# Proteome of primary human B cells over the first four weeks of Epstein-Barr virus infection (1 to 231 of 3238)

Resting B cells were purified from human peripheral blood and infected in culture with the B95-8 strain of Epstein-Barr virus (EBV), which converts them into continuously growing lymphoblastoid cells. At successive days after infection, infected cells were sorted by surface CD23, a host protein switched on by the viral transcription factor EBNA2, and compared with sorted uninfected CD19+ B cells. EBNA2 and its target MYC drive the early burst of growth and proliferation that precedes stable transformation.

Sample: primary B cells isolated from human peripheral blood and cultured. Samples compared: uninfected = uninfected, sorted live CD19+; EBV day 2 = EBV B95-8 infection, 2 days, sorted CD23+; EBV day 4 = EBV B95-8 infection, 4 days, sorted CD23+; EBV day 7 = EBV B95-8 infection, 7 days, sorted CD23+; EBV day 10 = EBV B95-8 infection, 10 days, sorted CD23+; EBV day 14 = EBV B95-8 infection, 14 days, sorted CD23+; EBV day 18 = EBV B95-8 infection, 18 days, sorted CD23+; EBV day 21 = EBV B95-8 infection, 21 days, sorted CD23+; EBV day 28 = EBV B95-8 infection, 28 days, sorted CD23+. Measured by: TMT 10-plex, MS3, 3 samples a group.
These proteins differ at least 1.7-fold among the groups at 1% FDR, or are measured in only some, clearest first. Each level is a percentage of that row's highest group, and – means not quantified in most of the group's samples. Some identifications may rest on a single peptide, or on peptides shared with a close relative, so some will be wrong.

gene,description,matched species,uninfected,EBV day 2,EBV day 4,EBV day 7,EBV day 10,EBV day 14,EBV day 18,EBV day 21,EBV day 28
BANK1,B-cell scaffold protein with ankyrin repeats,Homo sapiens,100,46,12,8,7,5,4,3,2
COBLL1,Cordon-bleu protein-like 1,Homo sapiens,100,37,8,4,2,2,2,2,3
FSCN1,Fascin,Homo sapiens,4,4,9,36,55,80,96,100,88
JCHAIN,Immunoglobulin J chain,Homo sapiens,3,2,7,26,43,61,100,87,71
LAIR1,Leukocyte-associated immunoglobulin-like receptor 1,Homo sapiens,100,40,15,3,2,<1,<1,<1,<1
TK1,"Thymidine kinase, cytosolic",Homo sapiens,2,3,100,61,45,48,39,39,42
MECP2,Methyl-CpG-binding protein 2,Homo sapiens,100,47,10,5,4,4,4,4,4
FAH,Fumarylacetoacetase,Homo sapiens,5,15,41,72,80,100,93,93,75
GINS3,DNA replication complex GINS protein PSF3,Homo sapiens,4,7,100,98,84,75,74,79,64
H3-3A,Histone H3.3,Homo sapiens,100,50,12,7,6,6,7,6,6
SESN3,Sestrin-3,Homo sapiens,100,15,10,8,6,6,4,4,4
EBNA2,Epstein-Barr nuclear antigen 2,Epstein-Barr virus,3,100,40,28,27,21,24,21,24
TJP2,Tight junction protein 2,Homo sapiens,8,8,18,35,47,72,68,81,100
ERICH5,Glutamate-rich protein 5,Homo sapiens,3,2,4,7,10,16,28,45,100
RASGRP2,RAS guanyl-releasing protein 2,Homo sapiens,100,31,13,12,10,7,7,6,5
ARHGAP25,Rho GTPase-activating protein 25,Homo sapiens,100,58,23,19,13,10,9,7,6
HSPA4L,Heat shock 70 kDa protein 4L,Homo sapiens,3,4,7,15,25,40,49,61,100
AURKB,Aurora kinase B,Homo sapiens,2,2,100,63,53,59,44,59,51
CXCR4,C-X-C chemokine receptor type 4,Homo sapiens,100,18,6,4,3,3,3,3,3
HLA-DOB,"HLA class II histocompatibility antigen, DO beta chain",Homo sapiens,100,40,10,9,8,6,7,6,6
SPN,Leukosialin,Homo sapiens,6,7,36,59,78,90,100,84,86
OIP5,Protein Mis18-beta,Homo sapiens,4,12,100,73,69,62,51,69,58
DLGAP5,Disks large-associated protein 5,Homo sapiens,5,9,100,86,77,73,69,79,77
TSPAN13,Tetraspanin-13,Homo sapiens,100,29,26,22,10,6,4,2,2
MICAL3,[F-actin]-monooxygenase MICAL3,Homo sapiens,100,60,26,20,14,12,9,9,9
NCAPH,Condensin complex subunit 2,Homo sapiens,7,8,94,100,92,91,85,92,98
MYO6,Unconventional myosin-VI,Homo sapiens,4,4,7,10,16,21,39,54,100
CLIC2,Chloride intracellular channel protein 2,Homo sapiens,2,6,8,19,29,59,63,77,100
ACOT7,Cytosolic acyl coenzyme A thioester hydrolase,Homo sapiens,9,23,66,82,87,88,91,98,100
SKA1,SKA complex subunit 1,Homo sapiens,4,5,100,87,76,79,65,87,66
KIF4A,Chromosome-associated kinesin KIF4A,Homo sapiens,7,8,100,93,87,81,81,83,84
PPP1R14A,Protein phosphatase 1 regulatory subunit 14A,Homo sapiens,100,35,12,5,3,3,3,2,3
HMGN4,High mobility group nucleosome-binding domain-containing protein 4,Homo sapiens,100,57,11,6,6,6,6,6,7
MND1,Meiotic nuclear division protein 1 homolog,Homo sapiens,5,13,100,85,68,66,57,70,53
CDCA2,Cell division cycle-associated protein 2,Homo sapiens,5,9,100,83,75,69,56,83,67
CBX7,Chromobox protein homolog 7,Homo sapiens,100,20,5,5,5,5,6,4,6
ANKMY2,Ankyrin repeat and MYND domain-containing protein 2,Homo sapiens,100,46,17,8,6,5,5,5,6
NUF2,Kinetochore protein Nuf2,Homo sapiens,4,5,100,83,78,77,67,85,65
QPRT,Nicotinate-nucleotide pyrophosphorylase [carboxylating],Homo sapiens,8,7,15,34,58,71,99,94,100
TOP2A,DNA topoisomerase 2-alpha,Homo sapiens,6,7,100,86,70,62,54,73,60
NCAPD2,Condensin complex subunit 1,Homo sapiens,9,13,100,94,88,83,81,81,87
DHFR,Dihydrofolate reductase,Homo sapiens,4,10,100,71,58,47,45,57,46
SCARF1,Scavenger receptor class F member 1,Homo sapiens,8,11,47,97,100,93,83,83,63
VAV3,Guanine nucleotide exchange factor VAV3,Homo sapiens,100,54,17,8,6,7,7,6,9
IPCEF1,Interactor protein for cytohesin exchange factors 1,Homo sapiens,9,13,24,47,70,92,98,98,100
DPCD,Protein DPCD,Homo sapiens,11,21,63,78,100,92,99,91,83
ST14,Suppressor of tumorigenicity 14 protein,Homo sapiens,100,36,25,23,16,12,9,7,7
UBE2C,Ubiquitin-conjugating enzyme E2 C,Homo sapiens,4,9,100,75,55,49,41,60,53
AK4,"Adenylate kinase 4, mitochondrial",Homo sapiens,5,14,40,58,80,100,99,91,68
KIF11,Kinesin-like protein KIF11,Homo sapiens,7,10,100,76,65,69,57,70,61
KIF23,Kinesin-like protein KIF23,Homo sapiens,6,5,100,69,43,34,34,43,35
NT5E,5'-nucleotidase,Homo sapiens,100,49,13,8,7,7,6,5,8
PDLIM2,PDZ and LIM domain protein 2,Homo sapiens,100,53,32,26,21,16,13,13,12
SLC29A1,Equilibrative nucleoside transporter 1,Homo sapiens,5,39,100,72,71,78,48,68,63
FOSL2,Fos-related antigen 2,Homo sapiens,39,100,27,16,13,10,5,4,3
CHEK1,Serine/threonine-protein kinase Chk1,Homo sapiens,4,19,100,70,50,53,42,58,49
GINS1,DNA replication complex GINS protein PSF1,Homo sapiens,7,12,93,100,82,81,77,85,87
PIR,Pirin,Homo sapiens,7,14,29,51,67,75,76,86,100
PLK1,Serine/threonine-protein kinase PLK1,Homo sapiens,3,6,100,100,72,81,60,88,60
PTGS1,Prostaglandin G/H synthase 1,Homo sapiens,100,45,20,17,19,16,13,12,11
SPAG5,Sperm-associated antigen 5,Homo sapiens,5,13,100,94,74,80,57,76,68
INCENP,Inner centromere protein,Homo sapiens,5,9,100,89,61,75,54,69,57
UHRF1,E3 ubiquitin-protein ligase UHRF1,Homo sapiens,6,19,100,63,46,45,31,43,41
DDAH2,Putative hydrolase DDAH2,Homo sapiens,100,51,19,10,9,8,9,8,9
PHF1,PHD finger protein 1,Homo sapiens,100,51,13,8,9,8,10,10,11
LHPP,Phospholysine phosphohistidine inorganic pyrophosphate phosphatase,Homo sapiens,100,46,16,13,13,12,12,12,10
SERPINB6,Serpin B6,Homo sapiens,100,67,50,37,25,18,13,12,8
NEDD4,E3 ubiquitin-protein ligase NEDD4,Homo sapiens,8,10,51,60,70,81,78,87,100
CIT,Citron Rho-interacting kinase,Homo sapiens,11,12,100,88,82,70,68,68,70
CLIC6,Chloride intracellular channel protein 6,Homo sapiens,4,6,9,15,23,43,47,62,100
SEMA4A,Semaphorin-4A,Homo sapiens,6,7,26,41,59,83,94,100,98
CD1C,T-cell surface glycoprotein CD1c,Homo sapiens,100,53,21,12,6,3,3,3,3
POLE2,DNA polymerase epsilon subunit 2,Homo sapiens,6,14,100,72,70,63,52,60,55
SPC24,Kinetochore protein Spc24,Homo sapiens,6,8,95,85,81,67,74,73,100
LTA4H,Leukotriene A-4 hydrolase,Homo sapiens,100,55,26,20,18,17,17,15,13
GSDME,Gasdermin-E,Homo sapiens,5,21,30,50,63,77,88,91,100
CPOX,"Oxygen-dependent coproporphyrinogen-III oxidase, mitochondrial",Homo sapiens,16,13,35,47,60,64,75,78,100
MCRIP2,MAPK regulated corepressor interacting protein 2,Homo sapiens,7,49,100,90,70,79,70,75,75
PTTG1,Securin,Homo sapiens,4,7,100,99,68,71,63,78,93
AAK1,AP2-associated protein kinase 1,Homo sapiens,10,13,27,45,61,77,100,83,99
CDKN1B,Cyclin-dependent kinase inhibitor 1B,Homo sapiens,100,34,6,7,8,9,12,11,11
CD28,T-cell-specific surface glycoprotein CD28,Homo sapiens,2,11,20,47,70,84,100,82,52
IFI44L,Interferon-induced protein 44-like,Homo sapiens,8,42,67,71,83,100,89,98,96
MKI67,Proliferation marker protein Ki-67,Homo sapiens,8,8,100,88,85,76,73,79,78
PYCR1,"Pyrroline-5-carboxylate reductase 1, mitochondrial",Homo sapiens,9,59,75,64,77,87,90,87,100
KIFC1,Kinesin-like protein KIFC1,Homo sapiens,9,10,100,81,71,72,62,77,69
CDC45,Cell division control protein 45 homolog,Homo sapiens,6,14,100,69,57,53,45,59,53
SPR,Sepiapterin reductase,Homo sapiens,6,37,97,100,96,86,76,74,86
CLC,Galectin-10,Homo sapiens,22,100,31,5,2,1,1,1,2
KIF20A,Kinesin-like protein KIF20A,Homo sapiens,7,7,100,68,58,56,45,59,56
ZFP36L1,mRNA decay activator protein ZFP36L1,Homo sapiens,19,100,17,12,10,9,8,9,8
FOXP1,Forkhead box protein P1,Homo sapiens,100,76,70,49,33,21,17,14,11
NDC80,Kinetochore protein NDC80 homolog,Homo sapiens,8,9,100,85,72,76,68,81,64
CCNB2,G2/mitotic-specific cyclin-B2,Homo sapiens,8,10,100,79,71,68,51,69,63
CD180,CD180 antigen,Homo sapiens,100,50,21,17,17,18,18,16,14
PTPRC,Receptor-type tyrosine-protein phosphatase C,Homo sapiens,100,56,30,23,21,19,19,16,15
PLXNB2,Plexin-B2,Homo sapiens,12,15,37,54,68,76,80,77,100
MTSS1,Protein MTSS 1,Homo sapiens,100,80,39,28,27,21,20,13,8
SLC25A24,Mitochondrial adenyl nucleotide antiporter SLC25A24,Homo sapiens,100,61,22,13,9,7,6,6,8
PSMC3IP,Homologous-pairing protein 2 homolog,Homo sapiens,9,15,100,91,80,69,67,70,65
RRM1,Ribonucleoside-diphosphate reductase large subunit,Homo sapiens,11,20,100,83,83,81,71,76,82
KIF22,Kinesin-like protein KIF22,Homo sapiens,7,13,100,83,69,75,63,78,67
HMMR,Hyaluronan mediated motility receptor,Homo sapiens,8,14,100,72,57,58,46,60,49
SPATS2,Spermatogenesis-associated serine-rich protein 2,Homo sapiens,13,27,46,59,74,82,99,100,98
TAGAP,T-cell activation Rho GTPase-activating protein,Homo sapiens,100,49,17,14,11,7,7,8,6
PBK,Lymphokine-activated killer T-cell-originated protein kinase,Homo sapiens,7,8,87,86,93,75,81,96,100
RECQL4,ATP-dependent DNA helicase Q4,Homo sapiens,9,18,100,77,68,65,58,64,62
ME1,NADP-dependent malic enzyme,Homo sapiens,8,8,7,9,14,27,38,46,100
MCM7,DNA replication licensing factor MCM7,Homo sapiens,13,22,100,92,80,73,69,66,61
CPM,Carboxypeptidase M,Homo sapiens,10,46,97,100,84,64,44,41,30
ALOX5AP,Arachidonate 5-lipoxygenase-activating protein,Homo sapiens,100,39,13,8,8,7,6,6,8
PXN,Paxillin,Homo sapiens,16,11,28,49,76,76,100,92,96
CENPQ,Centromere protein Q,Homo sapiens,7,15,100,91,90,80,87,91,91
EBNA4,Epstein-Barr nuclear antigen 4,Epstein-Barr virus,8,79,100,96,90,94,79,71,79
CDC25C,M-phase inducer phosphatase 3,Homo sapiens,11,12,100,94,95,79,82,91,88
BNRF1,Major tegument protein,Epstein-Barr virus,8,100,44,18,9,7,6,8,9
KIF15,Kinesin-like protein KIF15,Homo sapiens,11,14,100,95,89,91,76,89,90
NPM3,Nucleoplasmin-3,Homo sapiens,8,66,100,77,68,58,48,47,44
SMC4,Structural maintenance of chromosomes protein 4,Homo sapiens,11,15,91,100,93,88,87,88,80
PXK,PX domain-containing protein kinase-like protein,Homo sapiens,100,64,44,32,24,19,18,17,13
IFI44,Interferon-induced protein 44,Homo sapiens,11,43,63,77,85,95,92,98,100
HK2,Hexokinase-2,Homo sapiens,12,96,100,100,99,93,88,77,70
CD86,T-lymphocyte activation antigen CD86,Homo sapiens,10,32,69,75,79,98,83,87,100
H1-10,Histone H1.10,Homo sapiens,100,35,8,8,10,11,16,12,13
NDRG1,Protein NDRG1,Homo sapiens,100,59,19,16,13,11,10,8,8
PKIG,cAMP-dependent protein kinase inhibitor gamma,Homo sapiens,100,81,40,25,14,10,7,8,5
SP4,Transcription factor Sp4,Homo sapiens,100,54,20,14,13,13,15,14,14
SLC1A5,Neutral amino acid transporter B(0),Homo sapiens,8,59,100,74,66,61,54,57,60
NCAPG,Condensin complex subunit 3,Homo sapiens,7,9,95,100,99,93,90,91,93
DIAPH3,Protein diaphanous homolog 3,Homo sapiens,7,7,100,81,81,78,75,96,93
ARHGAP10,Rho GTPase-activating protein 10,Homo sapiens,6,10,15,26,36,50,67,71,100
DCK,Deoxycytidine kinase,Homo sapiens,100,44,23,21,19,17,18,18,15
CRIP2,Cysteine-rich protein 2,Homo sapiens,100,19,6,4,4,4,4,5,6
RPS6KA5,Ribosomal protein S6 kinase alpha-5,Homo sapiens,100,44,19,16,16,13,13,13,10
BUB1,Mitotic checkpoint serine/threonine-protein kinase BUB1,Homo sapiens,8,14,100,76,69,66,61,85,62
SMC2,Structural maintenance of chromosomes protein 2,Homo sapiens,14,21,98,100,100,93,92,94,91
AMPD3,AMP deaminase 3,Homo sapiens,100,46,20,19,17,18,18,17,15
CD72,B-cell differentiation antigen CD72,Homo sapiens,100,47,26,29,24,20,17,15,15
POGLUT2,Protein O-glucosyltransferase 2,Homo sapiens,13,16,27,48,61,68,82,83,100
IFIT3,Interferon-induced protein with tetratricopeptide repeats 3,Homo sapiens,11,90,100,91,72,66,61,65,63
FASN,Fatty acid synthase,Homo sapiens,13,83,100,83,75,78,62,64,63
OSBPL10,Oxysterol-binding protein-related protein 10,Homo sapiens,100,41,24,18,17,14,13,11,12
FADS2,Acyl-CoA 6-desaturase,Homo sapiens,6,20,72,86,83,97,78,85,100
CCNA2,Cyclin-A2,Homo sapiens,5,13,100,94,67,84,48,66,52
OTUD7B,OTU domain-containing protein 7B,Homo sapiens,13,26,49,61,74,83,96,100,97
RALGPS2,Ras-specific guanine nucleotide-releasing factor RalGPS2,Homo sapiens,100,53,24,20,20,19,21,17,15
CMBL,Carboxymethylenebutenolidase homolog,Homo sapiens,8,14,28,51,57,76,69,75,100
ANLN,Anillin,Homo sapiens,7,10,89,98,79,100,68,97,85
SKA2,Spindle and kinetochore-associated protein 2,Homo sapiens,12,14,94,100,82,88,76,93,84
BRCA1,Breast cancer type 1 susceptibility protein,Homo sapiens,11,19,100,70,62,57,51,58,53
GLDC,"Glycine dehydrogenase (decarboxylating), mitochondrial",Homo sapiens,5,8,19,24,38,58,74,80,100
AURKA,Aurora kinase A,Homo sapiens,3,13,94,100,75,80,60,85,52
LGMN,Legumain,Homo sapiens,10,18,46,51,70,83,97,93,100
H1-4,Histone H1.4,Homo sapiens,100,44,7,5,7,7,6,6,11
ALDH1L2,Mitochondrial 10-formyltetrahydrofolate dehydrogenase,Homo sapiens,4,11,24,43,65,87,100,86,84
TNFRSF13C,Tumor necrosis factor receptor superfamily member 13C,Homo sapiens,100,56,21,17,16,17,12,11,10
AIFM2,Ferroptosis suppressor protein 1,Homo sapiens,11,48,75,70,75,87,92,100,88
ACSM3,"Acyl-coenzyme A synthetase ACSM3, mitochondrial",Homo sapiens,9,14,41,46,55,61,71,85,100
ECE1,Endothelin-converting enzyme 1,Homo sapiens,62,100,58,35,19,17,12,15,12
RCBTB2,RCC1 and BTB domain-containing protein 2,Homo sapiens,10,9,30,54,73,75,100,90,92
MTHFD2,"Bifunctional methylenetetrahydrofolate dehydrogenase/cyclohydrolase, mitochondrial",Homo sapiens,12,68,100,89,80,88,73,82,75
NUSAP1,Nucleolar and spindle-associated protein 1,Homo sapiens,13,16,100,76,71,74,68,72,81
YJ005,Uncharacterized protein FLJ45252,Homo sapiens,11,15,32,55,72,81,100,94,93
ERCC6L,DNA excision repair protein ERCC-6-like,Homo sapiens,9,16,100,93,90,75,76,85,78
PSTPIP1,Proline-serine-threonine phosphatase-interacting protein 1,Homo sapiens,100,36,19,14,14,15,16,16,18
EXO1,Exonuclease 1,Homo sapiens,4,12,100,96,67,91,54,81,51
LRRC20,Leucine-rich repeat-containing protein 20,Homo sapiens,7,8,56,76,100,92,100,88,97
SAP30L,Histone deacetylase complex subunit SAP30L,Homo sapiens,100,49,23,16,15,15,14,14,14
BLVRA,Biliverdin reductase A,Homo sapiens,18,18,33,50,63,76,100,96,97
TBC1D4,TBC1 domain family member 4,Homo sapiens,17,17,33,55,70,89,93,100,94
GFPT1,Glutamine--fructose-6-phosphate aminotransferase [isomerizing] 1,Homo sapiens,18,24,40,47,54,65,81,83,100
NT5DC2,5'-nucleotidase domain-containing protein 2,Homo sapiens,6,24,89,87,90,84,95,85,100
CREBRF,CREB3 regulatory factor,Homo sapiens,100,20,6,7,11,9,13,11,14
CHTF18,Chromosome transmission fidelity protein 18 homolog,Homo sapiens,19,23,100,96,92,81,86,79,80
MAP1B,Microtubule-associated protein 1B,Homo sapiens,9,10,15,22,28,39,42,65,100
CHI3L2,Chitinase-3-like protein 2,Homo sapiens,9,31,68,100,89,86,70,62,53
ALOX5,Polyunsaturated fatty acid 5-lipoxygenase,Homo sapiens,100,43,16,15,15,14,14,14,13
ESCO2,N-acetyltransferase ESCO2,Homo sapiens,7,15,100,88,73,69,54,81,78
F11R,Junctional adhesion molecule A,Homo sapiens,25,18,42,65,76,89,89,89,100
FKBP9,Peptidyl-prolyl cis-trans isomerase FKBP9,Homo sapiens,12,13,36,47,59,82,88,91,100
ISG15,Ubiquitin-like protein ISG15,Homo sapiens,11,25,60,70,78,79,97,86,100
TCL1A,T-cell leukemia/lymphoma protein 1A,Homo sapiens,100,46,20,13,13,13,14,11,11
CDK1,Cyclin-dependent kinase 1,Homo sapiens,9,8,100,71,63,66,57,63,58
EPB41,Protein 4.1,Homo sapiens,100,54,28,21,15,15,12,11,12
APOL2,Apolipoprotein L2,Homo sapiens,17,29,56,63,76,79,83,87,100
SEC24D,Protein transport protein Sec24D,Homo sapiens,19,29,43,55,69,80,100,92,94
PLIN2,Perilipin-2,Homo sapiens,10,58,70,90,87,96,77,87,100
GGPS1,Geranylgeranyl pyrophosphate synthase,Homo sapiens,100,56,28,23,19,20,20,18,19
CCNB1,G2/mitotic-specific cyclin-B1,Homo sapiens,9,10,100,72,52,51,40,61,45
ORC6,Origin recognition complex subunit 6,Homo sapiens,9,21,100,73,54,52,44,62,49
CENPF,Centromere protein F,Homo sapiens,11,15,100,77,69,69,63,78,71
TPX2,Targeting protein for Xklp2,Homo sapiens,10,13,100,94,79,78,64,74,69
WDHD1,WD repeat and HMG-box DNA-binding protein 1,Homo sapiens,10,24,100,89,81,68,68,78,72
FRRS1,Ferric-chelate reductase 1,Homo sapiens,7,14,54,62,60,77,79,88,100
DBP,Major DNA-binding protein,Epstein-Barr virus,8,6,5,4,6,9,21,52,100
HIP1R,Huntingtin-interacting protein 1-related protein,Homo sapiens,100,66,43,38,35,29,27,24,21
LAP3,Cytosol aminopeptidase,Homo sapiens,22,31,59,73,86,85,100,94,93
CKAP2L,Cytoskeleton-associated protein 2-like,Homo sapiens,9,12,100,77,69,67,61,84,76
CENPK,Centromere protein K,Homo sapiens,12,18,94,100,84,74,79,85,90
CIP2A,Protein CIP2A,Homo sapiens,14,20,100,82,77,75,76,75,81
HP1BP3,Heterochromatin protein 1-binding protein 3,Homo sapiens,100,46,18,18,20,19,22,20,20
MT1X,Metallothionein-1X,Homo sapiens,6,29,60,95,100,57,34,55,35
MCM4,DNA replication licensing factor MCM4,Homo sapiens,9,19,100,95,83,70,71,74,72
P4HA1,Prolyl 4-hydroxylase subunit alpha-1,Homo sapiens,9,23,41,54,75,92,100,73,80
SPATS2L,SPATS2-like protein,Homo sapiens,8,27,48,58,62,65,78,93,100
RAD51,DNA repair protein RAD51 homolog 1,Homo sapiens,8,20,100,81,55,61,42,58,42
SKA3,Spindle and kinetochore-associated protein 3,Homo sapiens,7,10,90,79,78,72,64,71,100
MCM2,DNA replication licensing factor MCM2,Homo sapiens,17,26,100,94,88,73,67,71,63
TTK,Dual specificity protein kinase TTK,Homo sapiens,11,17,100,93,75,61,59,76,61
MOV10,Helicase MOV-10,Homo sapiens,17,27,100,92,98,89,93,96,100
FOXO1,Forkhead box protein O1,Homo sapiens,100,37,29,23,21,18,17,16,17
SERPINB1,Leukocyte elastase inhibitor,Homo sapiens,100,56,40,35,31,28,25,21,17
TRIP13,Pachytene checkpoint protein 2 homolog,Homo sapiens,14,20,83,83,100,88,93,77,76
GLIPR2,Golgi-associated plant pathogenesis-related protein 1,Homo sapiens,100,53,50,46,34,32,28,25,19
MCM6,DNA replication licensing factor MCM6,Homo sapiens,16,23,100,87,83,68,64,63,61
GOLIM4,Golgi integral membrane protein 4,Homo sapiens,17,62,72,74,79,82,88,89,100
GIMAP6,GTPase IMAP family member 6,Homo sapiens,5,7,40,84,98,100,70,61,45
OASL,2'-5'-oligoadenylate synthase-like protein,Homo sapiens,10,60,100,99,100,80,94,90,83
ENTPD1,Ectonucleoside triphosphate diphosphohydrolase 1,Homo sapiens,19,20,50,72,86,100,95,92,82
FANCI,Fanconi anemia group I protein,Homo sapiens,11,15,100,79,76,75,66,66,60
TNFRSF8,Tumor necrosis factor receptor superfamily member 8,Homo sapiens,4,12,32,38,56,56,51,69,100
PTGR1,Prostaglandin reductase 1,Homo sapiens,10,11,27,45,71,86,94,98,100
IGF2BP3,Insulin-like growth factor 2 mRNA-binding protein 3,Homo sapiens,16,10,19,27,30,36,48,60,100
KNL1,Outer kinetochore KNL1 complex subunit KNL1,Homo sapiens,12,15,100,83,73,72,68,83,67
SHCBP1,SHC SH2 domain-binding protein 1,Homo sapiens,6,11,100,62,76,66,64,62,54
TFRC,Transferrin receptor protein 1,Homo sapiens,13,45,76,86,84,92,85,100,98
CD300A,CMRF35-like molecule 8,Homo sapiens,9,26,67,78,100,89,80,61,55
RAD51AP1,RAD51-associated protein 1,Homo sapiens,13,19,100,75,62,65,62,67,59
S100A6,Protein S100-A6,Homo sapiens,100,70,54,43,29,26,20,18,13
GALT,Galactose-1-phosphate uridylyltransferase,Homo sapiens,100,52,28,21,23,18,22,18,15
TUBB2B,Tubulin beta-2B chain,Homo sapiens,7,8,19,27,25,37,53,58,100

Proteins typical of resting B cells, such as BANK1, CXCR4, LAIR1, HLA-DOB and MECP2, are highest before infection and drop steeply within days. The viral protein EBNA2 is highest at day 2. DNA replication and mitosis proteins (TK1, GINS3, AURKB, KIF4A, DLGAP5) peak at day 4, matching the early hyperproliferative phase, while fascin, J chain and HSP90B1 climb later as the cells become lymphoblasts. Histones are relatively enriched in the small, quiescent uninfected cells, so part of the early shift reflects cell growth and activation as well as specific viral effects.